Proteome of human trophoblast stem cells, their differentiated derivatives and organoids with and without BAP1 overexpression (rows 1–366 of 1831)

Human blastocyst-derived trophoblast stem cells (line BTS11), either control or engineered to overexpress BAP1, were profiled as stem cells, after differentiation into extravillous trophoblasts or forskolin-induced syncytiotrophoblasts, and as three-dimensional trophoblast organoids grown in Matrigel. BAP1 is a deubiquitinase that, with ASXL cofactors, forms the polycomb repressive deubiquitinase complex, which removes monoubiquitin from histone H2A. The study links raised BAP1 levels in early-onset preeclampsia placentas to a failure of trophoblast differentiation.

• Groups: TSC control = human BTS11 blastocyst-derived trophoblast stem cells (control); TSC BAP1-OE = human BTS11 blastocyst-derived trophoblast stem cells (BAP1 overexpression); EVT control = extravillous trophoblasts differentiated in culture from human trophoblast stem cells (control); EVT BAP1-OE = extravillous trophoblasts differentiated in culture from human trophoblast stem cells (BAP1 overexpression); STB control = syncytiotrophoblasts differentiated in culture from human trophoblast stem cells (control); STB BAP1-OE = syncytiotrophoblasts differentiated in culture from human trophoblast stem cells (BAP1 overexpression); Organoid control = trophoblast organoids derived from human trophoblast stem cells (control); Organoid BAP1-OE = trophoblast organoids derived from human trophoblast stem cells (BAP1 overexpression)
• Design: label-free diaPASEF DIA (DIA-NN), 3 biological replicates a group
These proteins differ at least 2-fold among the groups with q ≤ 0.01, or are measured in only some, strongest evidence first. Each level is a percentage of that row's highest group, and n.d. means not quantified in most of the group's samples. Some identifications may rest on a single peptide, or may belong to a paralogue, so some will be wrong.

symbol	TSC control	TSC BAP1-OE	EVT control	EVT BAP1-OE	STB control	STB BAP1-OE	Organoid control	Organoid BAP1-OE
UCHL1	77	100	8	8	24	28	5	1
SDC1	5	2	34	26	100	44	23	12
CGB3/CGB7/CGB1/…	5	<1	45	28	100	37	15	9
ENG	12	3	67	47	100	60	64	47
CYP11A1	7	1	55	37	100	27	14	11
CRIP2	12	6	53	35	100	47	16	4
CGA	9	2	36	25	100	59	29	13
ITGA5	10	9	100	80	45	47	36	32
HSD3B1/HSD3B2	10	6	65	58	100	90	24	15
LGALS1	67	79	8	11	35	49	69	100
S100P	11	4	86	68	100	64	67	91
CRABP2	99	100	n.d.	n.d.	8	9	12	8
MAN1A2	15	8	71	49	100	61	44	27
SLC49A4	17	10	72	54	100	76	38	31
PEG10	100	83	8	11	5	6	8	5
GALNT2	13	14	54	41	100	59	24	16
CORO1A	100	59	13	10	19	17	7	3
HLA-G	5	9	100	73	9	15	9	32
TYMP	10	12	30	36	15	33	33	100
HMOX1	14	13	43	29	100	71	12	11
TIMP3	7	8	30	49	56	100	57	61
EGFR	13	11	96	100	52	44	17	18
CLU	14	13	14	19	9	11	100	65
TRPV2	16	20	45	31	100	66	94	94
CTSC	92	100	47	38	37	41	24	12
CD55	14	14	100	86	84	61	61	53
GNE	26	23	52	38	100	67	21	13
ASMTL	100	78	13	13	22	16	17	8
LAMB1	9	9	23	26	6	9	100	93
FNDC3A	14	12	47	35	100	51	16	17
BAP1	n.d.	4	n.d.	7	n.d.	100	n.d.	1
ADAMTS1	14	18	49	56	98	100	18	10
CYRIA	21	14	100	72	74	64	77	64
ERVW-1	12	11	40	28	100	45	40	22
IL1RAP	n.d.	n.d.	100	72	74	53	9	13
COBLL1	19	13	53	45	100	62	37	32
FSCN1	67	89	34	28	66	100	20	11
TINAGL1	10	9	10	11	14	16	89	100
PDIA3	17	15	65	44	100	52	22	16
PHOSPHO1	7	n.d.	59	38	100	42	12	8
MFNG/HSD11B2	6	n.d.	60	49	100	67	18	15
ADA	16	13	100	75	68	23	48	32
HSD11B2	9	4	57	40	100	60	23	23
NBPF1/NBPF9/NBPF12/…	n.d.	n.d.	43	25	70	100	6	n.d.
RCN3	100	73	25	13	61	56	18	11
ECH1	28	11	93	100	49	38	70	86
PSG1/PSG9/PSG6/…	6	n.d.	93	94	100	35	37	57
CLIP1	25	21	74	78	100	82	63	66
HYOU1	23	22	68	46	100	51	31	15
TFRC	21	17	91	63	100	43	30	20
ST3GAL4	15	16	65	53	100	68	37	30
MCAM	8	11	100	71	90	91	11	11
MME	12	14	43	38	28	45	100	94
EPS8L1	14	12	49	46	100	65	43	39
SERPINE1	11	16	59	56	100	97	63	38
CBS	53	100	21	18	19	48	22	11
APOE	9	14	41	35	29	38	100	86
PIR	100	99	42	41	41	36	20	16
TUBB2B	84	100	9	11	14	24	33	31
DUT	100	97	19	18	14	19	23	23
SLC38A2	10	12	46	23	100	62	24	17
TNFRSF1B	7	n.d.	44	26	100	51	42	17
DAB2	16	14	56	50	100	37	38	22
ENO2	56	83	15	16	38	34	73	100
FDX1	14	10	57	39	100	32	19	18
MAGEB2/MAGEB4/MAGEC2/…	75	100	8	10	15	33	15	13
CKMT1A	16	11	67	46	100	40	30	24
MPP1	23	15	62	46	100	65	25	17
CDH5	21	15	100	67	82	46	29	23
CD9	17	18	35	43	39	44	76	100
ENDOU	7	n.d.	52	48	100	29	29	23
LAMA1	48	36	23	30	9	15	100	63
SERPINB1	19	18	50	50	26	46	50	100
PHLDA2	43	23	100	91	95	95	17	8
CYP19A1	15	8	88	64	100	92	61	53
FABP5	100	100	20	19	41	52	40	26
CAPG	20	22	45	58	22	40	61	100
C1QTNF6	n.d.	16	100	100	70	92	41	34
SLC29A1	18	16	100	74	26	25	26	22
SERPINB6	24	11	83	59	34	42	50	100
ANXA1	29	19	100	92	91	51	94	81
LGALS3BP	6	n.d.	39	37	n.d.	n.d.	25	100
LRRC15	18	n.d.	20	17	100	46	18	6
COL4A1/COL4A5	9	7	14	17	11	16	100	45
MARCKSL1	88	100	31	21	14	33	16	11
TYRO3	11	n.d.	58	54	100	52	31	18
CAPS	20	34	20	22	15	27	100	93
RCN1	21	19	79	60	100	61	44	35
GDF15	14	15	42	37	100	52	31	31
SLC7A5/SLC7A6/SLC7A7	54	61	93	74	100	77	32	18
AKAP12	100	90	26	42	47	90	22	16
HLA-B/HLA-H/HLA-A/…	19	23	100	84	13	29	16	46
HSPA2	64	63	50	55	56	100	27	18
CALR	22	21	63	52	100	58	25	20
NDRG1	10	n.d.	53	48	51	56	63	100
ECM1	12	12	41	51	50	57	86	100
RASSF2	100	89	59	73	41	61	36	15
LYPD3	18	12	49	33	100	54	64	47
EPB41L3	26	15	57	43	100	64	26	25
PSME1	29	23	52	56	19	28	53	100
ALDH1A1/ALDH2	100	26	23	20	15	12	27	12
CKB	100	94	38	27	63	44	31	24
STS	23	29	68	67	72	100	60	64
LRP2	100	100	33	41	24	28	96	63
FAR2	13	n.d.	35	24	100	60	24	16
CLIC3	22	15	70	67	100	57	49	49
HK2	29	24	53	42	100	60	35	32
HSPB1	16	13	44	45	100	46	30	25
SLC7A8	23	19	77	53	100	73	69	36
LGALS3	40	33	19	22	30	50	77	100
UPP1	13	18	34	34	30	61	53	100
FLOT1	23	22	26	29	16	20	75	100
ALDH5A1	26	24	99	100	46	37	19	18
TUT4	26	21	71	39	100	n.d.	29	14
SERPINB9	24	22	72	58	84	100	64	70
S100A10	23	28	14	16	16	21	68	100
DNAJC3	24	24	57	40	100	59	33	22
LIN28A	78	100	31	17	46	39	35	11
PXDN	17	21	85	100	28	35	65	65
MPDU1	25	16	61	55	100	38	53	50
TMBIM1	29	23	38	43	52	43	98	100
DPP4	20	18	34	66	35	42	63	100
LAMB2	18	17	24	34	n.d.	n.d.	100	83
TM9SF3	33	28	93	75	100	72	84	72
MFGE8	29	23	63	85	19	25	98	100
EHD1	29	21	53	52	100	61	43	44
PDCD4	19	n.d.	100	83	44	35	70	85
CRELD2	22	23	80	58	100	59	24	21
SLC43A2	18	n.d.	78	53	100	63	44	28
CSF2RA	28	35	89	89	96	100	50	45
TAPBP	n.d.	n.d.	82	95	20	48	32	100
ATP2B4	33	26	72	72	100	74	89	87
ACSL1	100	87	21	24	26	24	36	33
NUCB2	29	21	100	58	98	56	74	54
RRBP1	24	23	60	60	100	70	39	45
FLVCR2	26	17	100	70	94	51	75	64
GOT1	90	100	53	52	60	64	33	30
HSPA1L/HSPA2	71	56	54	60	58	100	26	19
MGAT1	27	23	64	51	100	86	48	34
CKAP4	53	63	100	82	66	62	35	26
ISG15	15	17	53	53	14	24	22	100
G6PD	96	100	36	37	45	53	37	30
LIFR	n.d.	n.d.	100	78	58	50	21	15
FABP7	28	40	100	45	21	48	17	4
GPRC5C	15	20	35	31	57	49	83	100
L1TD1	100	80	27	15	37	54	26	17
IFITM1/IFITM3/IFITM2	16	9	50	59	9	11	23	100
HSPA5	26	23	71	52	100	55	37	31
TLN1	30	29	100	93	43	64	47	45
PTPN21	16	n.d.	46	32	100	68	27	14
CYP2S1	35	26	14	23	15	22	83	100
ABCD1	29	12	100	79	87	66	50	55
PIP4K2A	25	26	42	42	29	36	84	100
MANF	27	26	72	53	100	66	33	29
MAN2A1	31	31	88	74	100	82	73	56
HSPG2	38	23	37	29	12	19	100	69
UCK2/UCK1	73	100	30	25	50	44	19	23
CD274	16	n.d.	47	39	75	100	47	39
MYL9	66	70	51	65	44	100	36	13
TGM2	45	34	20	27	43	71	69	100
ME1	81	100	25	28	50	84	26	24
SEMA7A	25	20	97	84	100	99	83	65
PCK2	22	25	50	45	26	41	70	100
PLIN2	19	34	100	82	85	72	24	25
AHNAK	40	39	38	43	21	31	85	100
WFS1	29	27	89	80	100	81	42	50
HAPLN1	35	100	21	16	25	37	38	10
AK4	18	13	32	32	19	26	61	100
PFN2	92	100	59	65	53	75	31	27
NNMT	n.d.	12	16	18	58	100	21	13
FSTL1	26	27	75	100	14	43	35	33
NFKB2	31	34	57	53	100	99	47	70
GSN	34	35	29	50	22	28	75	100
PPIB	44	42	74	60	100	57	35	27
GJA5	52	43	100	96	n.d.	45	26	20
ARHGDIB	59	59	100	84	24	35	48	40
S100A6	21	41	26	44	21	22	79	100
PSME2	31	29	57	62	26	29	48	100
ANPEP	100	81	70	89	26	30	74	80
SELENOT	31	30	67	56	100	71	79	62
IQGAP2	100	90	18	34	40	44	21	n.d.
ENDOD1	26	30	80	84	36	43	82	100
SLC19A1	19	25	89	53	100	72	46	33
P4HB	36	30	80	71	100	64	42	32
EFHD1/EFHD2	34	26	61	61	62	66	64	100
ASS1	36	21	66	79	100	71	23	31
TRIM29	85	100	22	29	19	28	40	24
CROT	19	28	55	100	62	80	31	38
HAGH	30	33	87	100	65	75	55	76
S100A16	18	25	21	51	22	45	83	100
SNAP23	31	27	100	94	82	68	46	38
DCTPP1	94	100	35	26	31	34	40	36
ADAMTSL4	25	18	65	100	24	41	74	94
RBPMS	95	100	44	47	20	34	56	46
FLOT2	28	33	45	39	26	30	77	100
EEF1A2	76	98	51	52	100	99	25	22
SCPEP1	100	85	36	41	36	31	17	n.d.
TEAD3	25	28	81	67	100	89	58	52
NDN	73	100	42	38	22	33	26	20
COMT	28	22	100	97	91	57	54	58
VSIR	16	n.d.	48	42	100	53	39	28
MT2A/MT1E/MT1G/…	7	5	49	100	50	25	46	56
RAP1B/RAP1A	30	28	74	63	100	79	54	54
SEPTIN10	100	91	34	45	20	43	58	65
SLC22A11	20	n.d.	98	69	100	76	93	76
CHMP1B	42	42	100	85	93	93	34	30
TYMS	84	100	25	27	22	37	29	20
ARG2	87	100	25	17	41	49	17	n.d.
GALNT1	26	30	98	100	57	43	43	44
CLUH	99	100	36	39	53	49	41	35
RYBP	36	20	29	26	100	51	30	20
TSPAN9	31	23	81	59	100	56	47	37
MVP	29	37	48	56	89	80	83	100
FBLIM1	23	35	48	57	34	83	68	100
ARL3	100	86	31	32	33	39	39	30
CD47	22	31	95	100	68	93	30	39
ALG5	28	26	49	41	100	62	42	32
CLDN4/CLDN3/CLDN9/…	39	38	46	52	26	43	83	100
TP53I3	26	34	71	100	47	70	58	85
SLC7A1	21	21	59	40	100	69	20	20
TBC1D10A	29	31	81	62	100	74	46	41
EIF2AK2	35	40	69	59	25	22	49	100
ITGA2	24	34	39	66	41	87	100	98
UFC1	32	35	70	65	97	100	41	49
PHYH	90	64	31	22	35	n.d.	100	65
ITGB1	32	35	100	97	63	80	67	61
PRPS1	100	90	72	91	n.d.	n.d.	39	25
WLS	94	70	97	89	100	87	58	26
DHX32	29	30	63	56	100	77	57	45
SFRP1	42	48	33	49	65	100	27	20
HSD17B1	27	23	96	100	67	62	34	37
CBLB	16	n.d.	57	50	78	100	53	31
GPRC5A	11	n.d.	26	54	24	64	73	100
CNBP	22	26	34	29	51	47	100	99
TNFAIP2	25	26	100	83	93	56	65	70
CEP85	17	18	55	37	49	49	71	100
ST3GAL1	n.d.	14	61	40	100	79	72	60
NECTIN3	24	n.d.	24	19	100	75	n.d.	n.d.
ACOX1	37	29	100	98	77	80	83	72
ANXA8/ANXA8L1	36	21	69	38	56	100	46	27
USO1	34	33	72	71	100	84	58	64
EPB41/EPB41L3	27	16	57	40	100	51	31	28
LAMA5	37	36	52	66	22	38	100	77
GAA	63	46	100	76	33	30	62	43
NID2	n.d.	n.d.	14	16	n.d.	n.d.	100	63
GPT2	22	n.d.	61	35	100	53	37	18
SPARC	n.d.	n.d.	42	33	15	30	100	60
HSP90B1/HSP90B2P	32	32	99	71	100	70	45	34
REEP5	34	39	81	79	100	95	65	84
SDCBP	23	39	55	45	53	77	92	100
PDIA4	34	34	100	74	91	67	46	37
KYNU	n.d.	n.d.	48	30	100	n.d.	17	15
NSF	39	34	74	66	100	70	41	37
STMN1/STMN2	92	100	59	63	29	34	33	25
TAP2/ABCB10/ABCB8	29	35	88	88	51	62	48	100
ISM2	n.d.	n.d.	100	69	15	n.d.	19	n.d.
NLRP2	39	37	37	44	61	100	24	20
TOM1	22	23	54	60	100	66	43	45
MAN2A2/MAN2A1	34	28	96	75	100	85	68	56
PRR9	n.d.	n.d.	18	16	100	53	11	n.d.
STAT1	32	32	82	78	23	32	38	100
ADISSP	95	100	40	33	32	51	38	25
SWAP70	41	37	100	81	86	80	65	67
ATP1B1	38	38	64	51	100	58	40	32
SYNGR1	87	78	100	82	67	49	45	27
B2M	29	32	93	100	30	65	37	79
THEM4	100	84	73	67	78	n.d.	27	21
PC	100	78	64	63	60	54	40	26
ANXA5	33	33	100	95	56	57	44	46
HTRA4	n.d.	n.d.	88	46	100	67	16	18
CTSD	69	68	72	79	100	89	34	34
DPYSL2	100	98	27	43	41	85	72	76
ECI1	35	39	100	97	61	68	72	87
ARL6IP5	32	30	100	100	86	66	58	53
SIGLEC5/SIGLEC14	100	81	30	33	28	15	87	57
PGRMC2	36	35	59	49	100	75	65	59
CD46	37	30	100	93	93	71	54	52
GCA	100	100	51	58	31	41	54	61
SLC3A2	30	28	69	58	100	82	55	32
GALT	30	29	96	100	60	54	59	67
DCXR	100	76	76	72	54	41	44	33
MYO1D	100	100	24	36	29	40	68	59
RBP7	100	80	18	n.d.	n.d.	n.d.	n.d.	13
TRADD	25	30	62	65	31	40	57	100
PSAT1	100	85	43	35	23	35	49	41
VASP	31	32	100	83	66	71	61	57
ECI2	89	63	51	71	24	n.d.	81	100
MMP14	32	33	95	100	70	73	76	60
TMED4	42	29	100	78	90	68	90	90
LGALS16	11	n.d.	54	27	100	77	36	11
GOLGA5	38	34	92	75	100	76	69	78
DDB2	81	100	24	34	n.d.	n.d.	57	67
FAM107B	30	27	78	73	100	68	80	70
CKM/CKB	98	100	28	22	53	42	31	n.d.
DHCR7	59	49	60	46	100	58	41	32
NMES1	14	n.d.	44	50	60	76	49	100
PERP	32	15	48	38	43	34	90	100
PDXDC1	50	33	80	52	100	63	60	42
ARL15	100	77	48	68	19	n.d.	79	60
NIN/RRBP1	28	31	75	62	100	74	47	49
NLRP7/NLRP2	51	46	37	47	58	100	25	20
NCEH1	39	34	71	76	100	84	69	67
GNG12	37	29	100	99	97	58	43	43
TM9SF2	35	33	74	59	100	73	75	68
FN1	35	35	33	30	52	100	100	69
ICAM1	20	22	37	31	n.d.	30	34	100
PGD	91	100	69	80	59	79	47	34
SUN1	57	53	26	26	18	21	88	100
MAGEA1/MAGEA4/MAGEA8/…	25	100	13	25	18	59	17	29
CTSA	51	29	80	86	100	60	60	53
MGLL	28	27	79	100	48	67	62	86
GFM1	100	93	57	58	71	68	42	38
SURF4	34	34	95	75	100	80	54	40
APOO	27	24	44	51	32	33	100	37
PARP4	31	39	37	51	28	47	66	100
MYADM	44	35	27	35	23	30	100	75
ATXN7L3B	81	100	53	55	24	n.d.	26	25
ATP11A	30	29	74	80	100	86	46	52
SEC63	40	35	59	43	100	67	69	62
MYOF	39	36	67	81	46	54	100	92
PTPN14/PTPN21	25	14	47	47	100	96	36	25
PPM1B	41	39	74	67	100	88	52	42
AIF1L	34	25	100	62	26	28	12	n.d.
SRPRB	43	48	55	46	100	60	41	32
LMNA	28	28	46	42	37	27	83	100
TMED9	43	36	98	77	100	72	86	82
SEPTIN3	27	n.d.	100	79	47	n.d.	17	34
SCAMP2	40	31	84	84	61	70	89	100
GBE1	38	34	100	99	59	65	91	99
IL18	50	100	36	51	22	46	29	43
ITGB4	36	32	86	97	40	68	100	81
MBOAT7	45	40	43	48	36	48	96	100
ASAP3	33	34	82	100	n.d.	47	22	24
CAPN6	46	41	85	60	100	91	34	15
APOL2	22	28	49	44	n.d.	31	27	100
MSH6	100	88	40	41	32	28	57	45
GYG1	23	24	71	81	94	100	36	36
TMEM87A	38	42	100	97	86	84	90	92
SYVN1	34	29	77	56	100	43	54	43
INS/INS-IGF2	12	20	22	18	49	100	77	95
FBXO2	100	100	24	35	42	69	53	70
WDR45	28	37	70	65	100	81	52	41
RDX	40	34	72	55	100	85	44	46
LGMN	44	39	85	68	100	73	34	27
CYB5R1	35	31	73	94	82	100	65	73
SERPINH1	18	18	100	88	68	83	68	45
ATL3	37	45	75	86	72	85	79	100
GRAMD2B	25	n.d.	59	54	100	100	38	24
INPPL1	36	40	100	99	79	83	76	84
CTSL	26	23	100	77	71	62	65	69
CLN3	31	30	100	89	91	58	64	78
RALB	34	38	72	72	100	86	82	91
NAGLU	35	26	90	100	n.d.	n.d.	57	42
CD59	42	29	77	98	100	88	82	92
NPEPL1	33	46	82	100	38	65	76	92
SLC9A1	42	28	74	74	100	70	57	54
UGGT1	40	38	100	78	76	61	47	42
LHB/CGB3/CGB7/…	6	n.d.	40	11	100	20	13	16
DHDDS	31	37	59	53	100	71	45	34
JPT1	100	100	17	18	22	67	73	81
NIPSNAP2	27	25	94	100	57	53	36	55
PCNA	96	100	50	44	59	55	43	35
YIPF6	41	38	88	76	100	75	66	54
TGFBR3	43	32	71	59	100	72	45	34
COL1A2	58	49	23	66	17	35	100	58
H2AZ1/H2AZ2	86	62	35	25	18	11	99	100

Each lineage's hallmarks peak where expected: PEG10 and CRABP2 in stem cells, HLA-G and ITGA5 in control extravillous trophoblasts, and hCG subunits (CGB, CGA), CYP11A1 and syndecan-1 in control syncytiotrophoblasts. In both differentiated states, these markers are lower in the BAP1-overexpressing cells, with CGB and CYP11A1 falling to roughly a third in syncytiotrophoblasts, which fits impaired maturation. All samples derive from a single stem-cell line, so replicates are repeat cultures from one embryo, not separate individuals. Organoids were embedded in mouse-derived Matrigel, so basement-membrane proteins measured in organoid samples may partly come from the matrix rather than the cells.